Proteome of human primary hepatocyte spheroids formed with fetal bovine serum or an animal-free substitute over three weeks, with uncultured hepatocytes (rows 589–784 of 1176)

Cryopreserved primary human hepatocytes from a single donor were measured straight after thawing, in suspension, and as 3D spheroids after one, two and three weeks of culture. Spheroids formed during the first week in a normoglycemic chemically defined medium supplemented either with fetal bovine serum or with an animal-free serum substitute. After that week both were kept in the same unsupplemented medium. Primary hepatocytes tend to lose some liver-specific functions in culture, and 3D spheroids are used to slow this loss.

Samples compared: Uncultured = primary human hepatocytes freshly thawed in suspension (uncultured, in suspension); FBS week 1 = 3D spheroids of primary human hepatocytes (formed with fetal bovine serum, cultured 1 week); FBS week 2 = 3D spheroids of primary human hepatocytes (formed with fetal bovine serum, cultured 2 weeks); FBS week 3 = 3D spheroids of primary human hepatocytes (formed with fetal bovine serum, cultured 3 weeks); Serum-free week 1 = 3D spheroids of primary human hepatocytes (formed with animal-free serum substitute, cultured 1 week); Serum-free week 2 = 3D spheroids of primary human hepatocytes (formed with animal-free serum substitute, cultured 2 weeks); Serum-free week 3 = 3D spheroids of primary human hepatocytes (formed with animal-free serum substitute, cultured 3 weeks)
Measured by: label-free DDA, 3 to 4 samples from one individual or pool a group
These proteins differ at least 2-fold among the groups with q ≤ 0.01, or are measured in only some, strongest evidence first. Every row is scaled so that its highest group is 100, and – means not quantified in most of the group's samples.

Symbol,Accession,Protein,Uncultured,FBS week 1,FBS week 2,FBS week 3,Serum-free week 1,Serum-free week 2,Serum-free week 3
POFUT1,Q9H488,GDP-fucose protein O-fucosyltransferase 1,100,20,26,28,–,23,25
GOT2,P00505,"Aspartate aminotransferase, mitochondrial",100,58,44,47,51,49,55
RAB5C,P51148,Ras-related protein Rab-5C,46,77,84,88,94,87,100
ATP6V0A1,Q93050,V-type proton ATPase 116 kDa subunit a 1,35,66,74,76,98,85,100
PHB1,P35232,Prohibitin 1,49,64,85,87,64,85,100
NUDT5,Q9UKK9,ADP-sugar pyrophosphatase,100,64,51,53,45,43,50
MRPS24,Q96EL2,Small ribosomal subunit protein uS3m,26,44,22,94,21,100,–
AZGP1,P25311,Zinc-alpha-2-glycoprotein,50,60,43,41,100,65,53
ANP32A,P39687,Acidic leucine-rich nuclear phosphoprotein 32 family member A,100,70,53,50,60,49,46
M6PR,P20645,Cation-dependent mannose-6-phosphate receptor,40,56,71,75,83,85,100
MRPL13,Q9BYD1,Large ribosomal subunit protein uL13m,57,36,84,82,77,93,100
CYFIP1,Q7L576,Cytoplasmic FMR1-interacting protein 1,41,84,83,97,100,92,92
OPTN,Q96CV9,Optineurin,28,50,58,100,43,53,54
GLUD2,P49448,"Glutamate dehydrogenase 2, mitochondrial",46,42,77,100,36,62,67
PRKAA1,Q13131,5'-AMP-activated protein kinase catalytic subunit alpha-1,100,54,48,44,48,45,47
MAP2K1,Q02750,Dual specificity mitogen-activated protein kinase kinase 1,67,100,37,34,70,31,29
ENDOG,Q14249,"Endonuclease G, mitochondrial",35,86,95,100,96,85,91
B2M,P61769,Beta-2-microglobulin,28,51,71,100,78,63,60
HADH,Q16836,"Hydroxyacyl-coenzyme A dehydrogenase, mitochondrial",100,55,45,48,53,49,55
RNPEP,Q9H4A4,Aminopeptidase B,100,77,51,41,72,56,52
RAB5A,P20339,Ras-related protein Rab-5A,41,65,90,78,76,80,100
ACLY,P53396,ATP-citrate synthase,62,81,48,61,100,72,89
LIMA1,Q9UHB6,LIM domain and actin-binding protein 1,34,51,53,64,83,100,63
FKBP3,Q00688,Peptidyl-prolyl cis-trans isomerase FKBP3,100,70,44,43,64,53,41
APOA4,P06727,Apolipoprotein A-IV,23,–,27,34,45,60,100
SLC30A7,Q8NEW0,Zinc transporter 7,29,49,59,90,74,100,74
CNN3,Q15417,Calponin-3,47,94,74,100,61,53,54
NSDHL,Q15738,"Sterol-4-alpha-carboxylate 3-dehydrogenase, decarboxylating",44,74,87,100,68,63,75
RAB18,Q9NP72,Ras-related protein Rab-18,48,63,91,98,71,82,100
ANKFY1,Q9P2R3,Rabankyrin-5,100,85,50,34,76,52,50
TM7SF2,O76062,Delta(14)-sterol reductase TM7SF2,100,24,38,31,22,34,47
LETM1,O95202,Mitochondrial proton/calcium exchanger protein,47,61,76,79,83,94,100
IGHG1,P01857,Immunoglobulin heavy constant gamma 1,100,–,–,–,–,21,–
STK24,Q9Y6E0,Serine/threonine-protein kinase 24,37,66,96,100,77,88,94
TMPO,P42167,"Lamina-associated polypeptide 2, isoforms beta/gamma",100,49,57,49,41,42,43
MAN2A1,Q16706,Alpha-mannosidase 2,44,79,91,91,94,100,100
PGM2,Q96G03,Phosphopentomutase,100,57,46,44,40,31,31
ST13/ST13P5/ST13P4,P50502,Hsc70-interacting protein,100,56,56,47,46,49,47
ACOT12,Q8WYK0,Acetyl-coenzyme A thioesterase,100,72,67,66,34,63,53
EMC2,Q15006,ER membrane protein complex subunit 2,31,65,91,100,–,76,97
MTARC2,Q969Z3,Mitochondrial amidoxime reducing component 2,100,48,53,34,46,43,52
SELENOO,Q9BVL4,"Protein adenylyltransferase SelO, mitochondrial",100,38,60,40,54,59,62
DSTN,P60981,Destrin,36,84,68,88,100,77,66
NQO2,P16083,Ribosyldihydronicotinamide dehydrogenase [quinone],100,58,41,25,35,29,25
MRPL21,Q7Z2W9,Large ribosomal subunit protein bL21m,43,37,79,86,75,89,100
MYO6,Q9UM54,Unconventional myosin-VI,47,79,87,76,81,100,88
AADAT,Q8N5Z0,"Kynurenine/alpha-aminoadipate aminotransferase, mitochondrial",100,46,45,29,53,34,42
FAM107B,Q9H098,Protein FAM107B,100,40,–,39,–,–,33
EMC1,Q8N766,ER membrane protein complex subunit 1,47,67,94,100,82,89,97
MDH1,P40925,"Malate dehydrogenase, cytoplasmic",100,56,42,42,44,44,40
RPL23A,P62750,Large ribosomal subunit protein uL23,100,88,67,64,99,74,45
CRP,P02741,C-reactive protein,–,26,75,100,27,50,75
AHNAK,Q09666,Neuroblast differentiation-associated protein AHNAK,47,100,100,77,87,97,85
UAP1,Q16222,UDP-N-acetylhexosamine pyrophosphorylase,100,51,31,39,51,41,30
MAT1A,Q00266,S-adenosylmethionine synthase isoform type-1,100,63,57,43,53,62,41
NDUFAF7,Q7L592,"Protein arginine methyltransferase NDUFAF7, mitochondrial",40,79,82,71,94,94,100
NME2/NME2P1,P22392,Nucleoside diphosphate kinase B,61,87,58,53,100,63,49
ACOT1,Q86TX2,Acyl-coenzyme A thioesterase 1,100,59,59,63,51,49,58
MRPS22,P82650,Small ribosomal subunit protein mS22,47,60,79,100,70,90,98
OCLN,Q16625,Occludin,45,87,100,81,39,65,62
PRPS2,P11908,Ribose-phosphate pyrophosphokinase 2,100,44,35,31,36,32,37
CPOX,P36551,"Oxygen-dependent coproporphyrinogen-III oxidase, mitochondrial",100,49,48,50,56,56,63
GCK,P35557,Hexokinase-4,100,–,–,–,–,–,23
AIFM2,Q9BRQ8,Ferroptosis suppressor protein 1,34,62,62,98,91,87,100
HP,P00738,Haptoglobin,87,54,44,39,100,80,74
PLIN3,O60664,Perilipin-3,64,61,46,49,100,84,84
PTGFRN,Q9P2B2,Prostaglandin F2 receptor negative regulator,33,55,69,82,60,89,100
LMNB1,P20700,Lamin-B1,100,62,69,67,47,58,57
ACAD8,Q9UKU7,"Isobutyryl-CoA dehydrogenase, mitochondrial",40,67,91,91,63,78,100
GTPBP4,Q9BZE4,GTP-binding protein 4,36,72,76,100,84,77,72
PGPEP1,Q9NXJ5,Pyroglutamyl-peptidase 1,44,88,73,70,100,76,73
MAN2B1,O00754,Lysosomal alpha-mannosidase,38,70,100,86,85,86,81
RACK1,P63244,Small ribosomal subunit protein RACK1,100,80,57,49,82,58,50
HDHD2,Q9H0R4,Haloacid dehalogenase-like hydrolase domain-containing protein 2,100,47,–,–,46,25,35
ERO1A,Q96HE7,ERO1-like protein alpha,47,80,91,99,99,85,100
MGST3,O14880,"Glutathione S-transferase 3, mitochondrial",73,56,49,37,100,80,64
CORO1B,Q9BR76,Coronin-1B,47,100,80,84,98,91,84
GHITM,Q9H3K2,Growth hormone-inducible transmembrane protein,41,53,81,100,68,84,92
MSRA,Q9UJ68,Mitochondrial peptide methionine sulfoxide reductase,100,57,50,49,46,53,54
GNB2,P62879,Guanine nucleotide-binding protein G(I)/G(S)/G(T) subunit beta-2,100,68,63,46,60,56,39
DERA,Q9Y315,Deoxyribose-phosphate aldolase,100,46,50,47,57,52,55
HDHD3,Q9BSH5,Haloacid dehalogenase-like hydrolase domain-containing protein 3,100,55,51,46,53,52,54
PRKACA/PRKACB,P17612,cAMP-dependent protein kinase catalytic subunit alpha,100,50,50,35,40,35,38
ACSM2A,Q08AH3,"Acyl-coenzyme A synthetase ACSM2A, mitochondrial",100,75,59,51,59,52,44
GMFB,P60983,Glia maturation factor beta,41,94,85,100,81,77,67
RANGAP1,P46060,Ran GTPase-activating protein 1,38,99,90,85,91,100,84
HNRNPA1/HNRNPA1L3/HNRNPA1L2,P09651,Heterogeneous nuclear ribonucleoprotein A1,46,99,95,81,100,91,85
ABHD6,Q9BV23,Monoacylglycerol lipase ABHD6,100,62,52,39,68,51,58
TSTD1,Q8NFU3,Thiosulfate:glutathione sulfurtransferase,100,34,–,–,28,26,–
HP1BP3,Q5SSJ5,Heterochromatin protein 1-binding protein 3,100,56,58,51,53,55,44
SLC35B2,Q8TB61,Adenosine 3'-phospho 5'-phosphosulfate transporter 1,37,71,73,98,68,100,94
GOLIM4,O00461,Golgi integral membrane protein 4,52,35,51,100,39,60,58
ESYT2,A0FGR8,Extended synaptotagmin-2,43,43,100,88,67,82,79
PCK2,Q16822,"Phosphoenolpyruvate carboxykinase [GTP], mitochondrial",100,66,65,48,61,65,64
SSR4,P51571,Translocon-associated protein subunit delta,49,67,92,82,69,98,100
AKR7A2,O43488,Aflatoxin B1 aldehyde reductase member 2,100,61,46,48,56,45,59
SLC38A3,Q99624,Sodium-coupled neutral amino acid transporter 3,86,55,92,100,47,66,80
HMGB1/HMGB1P1,P09429,High mobility group protein B1,100,40,48,47,37,41,38
ALDH7A1,P49419,Alpha-aminoadipic semialdehyde dehydrogenase,100,62,62,50,56,59,63
OPLAH,O14841,5-oxoprolinase,100,69,53,50,44,55,52
CORO1C,Q9ULV4,Coronin-1C,42,99,80,72,100,75,65
BANF1,O75531,Barrier-to-autointegration factor,41,59,81,100,53,71,98
FDFT1,P37268,Squalene synthase,69,47,65,100,44,49,79
HNRNPUL2,Q1KMD3,Heterogeneous nuclear ribonucleoprotein U-like protein 2,45,56,89,100,62,88,87
NANS,Q9NR45,N-acetylneuraminate-9-phosphate synthase,100,69,50,46,69,66,54
GLYCTK,Q8IVS8,Glycerate kinase,100,48,54,40,50,53,61
CTSB,P07858,Cathepsin B,50,40,52,52,58,100,62
C9,P02748,Complement component C9,34,–,86,100,–,21,30
MRPL28,Q13084,Large ribosomal subunit protein bL28m,40,43,61,100,61,78,82
CPD,O75976,Carboxypeptidase D,–,41,37,47,100,84,71
GM2A,P17900,Ganglioside GM2 activator,–,32,88,100,48,44,55
DDB1,Q16531,DNA damage-binding protein 1,100,66,56,48,60,57,54
STAM,Q92783,Signal transducing adapter molecule 1,–,100,62,61,36,43,20
PDIA5,Q14554,Protein disulfide-isomerase A5,100,61,66,60,48,54,62
SERPINA3,P01011,Alpha-1-antichymotrypsin,43,78,71,58,100,84,86
PRPSAP1,Q14558,Phosphoribosyl pyrophosphate synthase-associated protein 1,100,53,52,43,38,36,45
UBE2D3/UBE2D2,P61077,Ubiquitin-conjugating enzyme E2 D3,100,80,47,45,81,46,46
RPL8,P62917,Large ribosomal subunit protein uL2,94,92,59,62,100,60,38
THBS1,P07996,Thrombospondin-1,–,41,63,100,49,76,87
TXNDC17,Q9BRA2,Thioredoxin domain-containing protein 17,62,82,56,48,100,80,54
ASMTL,O95671,Probable bifunctional dTTP/UTP pyrophosphatase/methyltransferase protein,100,52,54,43,41,54,52
PRKAB2,O43741,5'-AMP-activated protein kinase subunit beta-2,100,26,29,24,18,23,28
BAAT,Q14032,Bile acid-CoA:amino acid N-acyltransferase,88,94,85,100,51,49,60
PCBP1,Q15365,Poly(rC)-binding protein 1,100,73,60,58,68,59,45
S100A4,P26447,Protein S100-A4,–,–,100,97,–,19,27
PGAM5,Q96HS1,"Serine/threonine-protein phosphatase PGAM5, mitochondrial",45,67,79,100,69,85,83
MRPL37,Q9BZE1,Large ribosomal subunit protein mL37,46,60,72,100,67,90,99
EPS15L1,Q9UBC2,Epidermal growth factor receptor substrate 15-like 1,44,76,78,86,97,100,81
LTA4H,P09960,Leukotriene A-4 hydrolase,100,65,55,62,48,45,47
BCKDHB,P21953,"2-oxoisovalerate dehydrogenase subunit beta, mitochondrial",100,39,39,35,49,45,44
ESD,P10768,S-formylglutathione hydrolase,100,59,51,54,50,47,48
PAH,P00439,Phenylalanine-4-hydroxylase,100,63,49,50,81,66,52
RPS3A,P61247,Small ribosomal subunit protein eS1,89,100,65,62,97,69,48
CHID1,Q9BWS9,Chitinase domain-containing protein 1,100,44,55,60,54,58,71
CFB,P00751,Complement factor B,100,49,72,66,39,69,69
GSDMD,P57764,Gasdermin-D,100,63,57,43,65,59,57
LGALS3BP,Q08380,Galectin-3-binding protein,54,45,64,45,61,100,68
PPIF,P30405,"Peptidyl-prolyl cis-trans isomerase F, mitochondrial",100,45,32,45,89,45,49
TBC1D24,Q9ULP9,TBC1 domain family member 24,100,51,66,82,36,63,60
NIT1,Q86X76,Deaminated glutathione amidase,100,58,48,44,54,51,50
FLOT1,O75955,Flotillin-1,50,68,98,100,83,97,99
TPP1,O14773,Tripeptidyl-peptidase 1,100,61,50,47,53,49,56
DUSP3,P51452,Dual specificity protein phosphatase 3,100,64,58,46,51,54,55
LYRM4,Q9HD34,LYR motif-containing protein 4,47,62,62,78,65,91,100
HPRT1,P00492,Hypoxanthine-guanine phosphoribosyltransferase,100,46,44,48,38,41,40
KYNU,Q16719,Kynureninase,100,87,54,45,83,68,55
MRPL39,Q9NYK5,Large ribosomal subunit protein mL39,43,70,79,100,77,75,97
GCKR,Q14397,Glucokinase regulatory protein,100,–,–,–,–,–,24
TES,Q9UGI8,Testin,26,84,52,46,100,74,40
MPI,P34949,Mannose-6-phosphate isomerase,100,66,55,37,36,52,49
HM13,Q8TCT9,Signal peptide peptidase,42,80,100,99,97,97,90
PRKCSH,P14314,Glucosidase 2 subunit beta,91,54,72,100,49,67,77
TDO2,P48775,"Tryptophan 2,3-dioxygenase",37,73,100,71,66,85,60
TWF2,Q6IBS0,Twinfilin-2,41,100,90,72,68,73,66
RPL36,Q9Y3U8,Large ribosomal subunit protein eL36,100,77,53,48,83,59,42
EIF2A,Q9BY44,Eukaryotic translation initiation factor 2A,75,95,44,47,100,69,49
SYAP1,Q96A49,Synapse-associated protein 1,100,36,36,42,48,40,36
TPD52,P55327,Tumor protein D52,100,75,47,40,78,53,52
PSMB2,P49721,Proteasome subunit beta type-2,100,79,56,58,63,46,49
HCCS,P53701,Holocytochrome c-type synthase,60,53,46,41,100,78,82
GLUL,P15104,Glutamine synthetase,100,58,49,39,51,43,40
HSD11B1,P28845,11-beta-hydroxysteroid dehydrogenase 1,100,70,66,55,49,52,50
RHOT2,Q8IXI1,Mitochondrial Rho GTPase 2,45,65,93,84,70,80,100
TPT1,P13693,Translationally-controlled tumor protein,69,84,48,58,100,58,46
CPPED1,Q9BRF8,Serine/threonine-protein phosphatase CPPED1,100,82,53,46,57,47,43
ATP2B4,P23634,Plasma membrane calcium-transporting ATPase 4,100,31,42,–,80,80,65
CNDP2,Q96KP4,Cytosolic non-specific dipeptidase,100,73,57,53,62,50,49
FKBP5,Q13451,Peptidyl-prolyl cis-trans isomerase FKBP5,45,84,69,78,100,82,69
UGT2B7,P16662,UDP-glucuronosyltransferase 2B7,100,63,59,50,57,62,59
CYB5B,O43169,Cytochrome b5 type B,49,58,68,87,64,87,100
RAD50,Q92878,DNA repair protein RAD50,37,73,92,100,64,85,89
GSTA2,P09210,Glutathione S-transferase A2,100,–,–,–,–,–,26
NDUFA12,Q9UI09,NADH dehydrogenase [ubiquinone] 1 alpha subcomplex subunit 12,100,64,75,57,56,42,42
RAB35,Q15286,Ras-related protein Rab-35,40,73,94,89,100,80,86
RALB,P11234,Ras-related protein Ral-B,40,59,62,59,100,86,86
TSG101,Q99816,Tumor susceptibility gene 101 protein,40,74,81,98,71,80,100
LDLR,P01130,Low-density lipoprotein receptor,–,48,71,100,55,54,62
PON3,Q15166,Serum paraoxonase/lactonase 3,100,69,79,64,50,67,67
BZW2,Q9Y6E2,eIF5-mimic protein 1,39,62,49,77,99,100,74
TUBA1C,Q9BQE3,Tubulin alpha-1C chain,57,100,56,51,97,55,46
SIRT5,Q9NXA8,"NAD-dependent protein deacylase sirtuin-5, mitochondrial",100,50,50,49,51,55,61
IMPA1,P29218,Inositol monophosphatase 1,42,79,68,65,100,74,61
TP53I3,Q53FA7,Quinone oxidoreductase PIG3,40,100,65,62,82,69,58
GLO1,Q04760,Lactoylglutathione lyase,100,63,46,56,54,42,50
CYP3A5,P20815,Cytochrome P450 3A5,94,100,73,47,68,60,63
QNG1,Q5T6V5,Queuosine 5'-phosphate N-glycosylase/hydrolase,100,57,–,–,–,–,26
PEPD,P12955,Xaa-Pro dipeptidase,84,100,51,48,96,65,52
ALDH1A1,P00352,Aldehyde dehydrogenase 1A1,100,77,82,77,48,48,52
RPS6,P62753,Small ribosomal subunit protein eS6,100,80,57,54,87,59,40
RFTN1,Q14699,Raftlin,45,100,100,71,94,78,63
AKR7A3,O95154,Aldo-keto reductase family 7 member A3,100,61,53,49,60,82,81
PPIC,P45877,Peptidyl-prolyl cis-trans isomerase C,–,42,–,88,42,58,100
VAT1,Q99536,Synaptic vesicle membrane protein VAT-1 homolog,52,50,52,58,100,62,70
CFHR1/CFHR2,Q03591,Complement factor H-related protein 1,34,–,59,100,28,24,–
RAB10,P61026,Ras-related protein Rab-10,45,61,80,91,100,88,94
RAC1/RAC3,P63000,Ras-related C3 botulinum toxin substrate 1,100,67,61,54,69,65,46